Leaf proteome of two sugarcane varieties under progressive drought

Sugarcane plants of two commercial varieties, the drought-tolerant CTC15 and the drought-susceptible SP90-3414, were grown for five months in a greenhouse. The uppermost fully visible (+1) leaf was sampled from plants kept permanently irrigated and from plants left without water for 4 or 12 days, when soil moisture had fallen to about 40% and 25% of field capacity. Photosynthesis in the susceptible variety drops early in the drought and stops almost completely by day 12, while the tolerant variety keeps about a third of its control rate. Proteins were identified against a translated sugarcane EST collection, so many names are borrowed from sorghum or maize homologues.

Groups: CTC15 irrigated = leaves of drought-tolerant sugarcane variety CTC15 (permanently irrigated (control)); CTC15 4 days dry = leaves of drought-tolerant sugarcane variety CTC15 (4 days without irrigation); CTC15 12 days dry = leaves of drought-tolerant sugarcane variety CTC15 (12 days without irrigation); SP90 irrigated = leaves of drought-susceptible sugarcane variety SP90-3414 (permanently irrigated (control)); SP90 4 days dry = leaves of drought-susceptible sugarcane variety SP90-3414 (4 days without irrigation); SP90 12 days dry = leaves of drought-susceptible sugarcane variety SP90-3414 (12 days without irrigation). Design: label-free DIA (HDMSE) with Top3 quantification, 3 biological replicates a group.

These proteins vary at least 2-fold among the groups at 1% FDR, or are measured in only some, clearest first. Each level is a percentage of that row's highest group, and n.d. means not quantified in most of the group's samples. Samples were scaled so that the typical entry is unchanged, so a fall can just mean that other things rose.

gene or accession,protein,CTC15 irrigated,CTC15 4 days dry,CTC15 12 days dry,SP90 irrigated,SP90 4 days dry,SP90 12 days dry
SCBGLR1114E07,phospholipid transfer protein 1,83,100,95,n.d.,5,n.d.
SCCCLR2C02F10,achain complex of hsp90 n-terminal and sgt1 cs domain,36,4,100,34,48,99
SCJLLR1107D07,probable cinnamyl alcohol dehydrogenase 8c-like,85,100,88,20,24,16
SCSGST3117C11,hypothetical protein SORBIDRAFT_03g046345,100,60,55,62,18,25
SCCCRZ2004A06,nadp-dependent glyceraldehyde-3-phosphate dehydrogenase,85,100,99,35,36,41
SCBGSD1049A12,serine--glyoxylate aminotransferase,85,100,85,30,17,40
SCUTST3131G03,lipid transfer protein,83,100,55,n.d.,19,n.d.
SCVPLB1016F07,polyphenol oxidase,39,39,25,91,84,100
SCCCRZ1004B12,light-induced protein 1-like,53,54,26,100,31,46
SCCCRT1C06B08,hypothetical protein SORBIDRAFT_07g028880,77,31,69,100,87,81
SCCCRT1002B11,jasmonate-induced protein,75,63,100,26,n.d.,n.d.
SCCCFL3002G06,hsp20 alpha crystallin family protein,41,32,34,100,92,90
SCCCRT1004F06,aminotransferase y4ub,77,100,85,n.d.,33,31
SCRFLR1012F09,peptidyl-prolyl cis-trans isomerase cyp19-4 precursor,30,n.d.,64,62,100,86
SCEZLR1031G02,chlorophyll a-b binding protein 6a,97,n.d.,48,30,71,100
SCMCST1051F08,protein tyrosine expressed,94,84,100,68,33,42
SCCCRZ1002E01,alanine aminotransferase 2,100,91,76,68,38,52
SCVPLR1028D03,rna binding protein rp120,53,100,49,42,37,33
SCBGLR1117A05,ran-binding protein 1,39,54,52,61,100,71
SCVPRT2083E01,grx_s16 - glutaredoxin subgroup ii,40,46,36,80,86,100
SCEQRT2025E08,tubulin alpha-2 chain-like,73,90,100,36,39,61
SCCCRZ3004D03,alpha-galactosidase precursor,62,100,52,n.d.,47,33
SCCCLR2C03F01,phospholipid transfer protein 1,41,60,44,100,99,85
SCCCCL3120A03,zinc-binding dehydrogenase family,57,48,43,100,84,88
SCACSB1121B10,af244692_1 glutathione s-transferase gst 27,55,63,42,100,83,81
SCCCCL3080C04,60s ribosomal protein l6-like isoform 1,88,100,65,71,42,47
SCQGAM2030F10,hypothetical protein SORBIDRAFT_04g008450,100,89,94,43,44,50
SCEQLR1029D06,nadp-dependent oxidoreductase p1,52,60,45,100,77,71
SCAGLR2011G10,ob-fold nucleic acid binding domain containing protein,52,50,45,83,100,66
SCCCRZ1003A11,glutamine synthetase,100,80,77,57,42,47
SCCCLR2002F10,histidine triad nucleotide binding protein,43,51,41,65,79,100
SCCCCL3004C10.b,transaminase transferring nitrogenous groups,96,91,100,55,47,41
SCCCLR1065E09,3-dehydroquinate synthase,93,100,81,55,45,44
SCEZRZ1012F05,methylenetetrahydrofolate expressed,84,89,100,72,53,48
SCJFRZ2027B03,nadph-thioredoxin reductase,48,57,47,90,94,100
SCCCCL3001B04.b,prolyl-trna synthetase -like,100,96,89,59,47,56
SCRURZ3082D03,peptidyl-prolyl cis-trans chloroplast precursor,71,43,n.d.,87,100,95
SCRFLR1012E06,,61,100,74,47,74,86
SCJLLR1107G01,auxin-induced protein pcnt115,98,100,98,48,56,59

Most of the rows that vary separate the two varieties rather than the drought stages. Cinnamyl alcohol dehydrogenase, non-phosphorylating NADP-dependent glyceraldehyde-3-phosphate dehydrogenase and serine–glyoxylate aminotransferase are higher in CTC15 under all three water regimes. Polyphenol oxidase, an HSP20 family chaperone, a class II glutaredoxin and NADPH-thioredoxin reductase are higher in SP90-3414, so these contrasts already exist in well-watered plants and reflect genotype more than the drought response.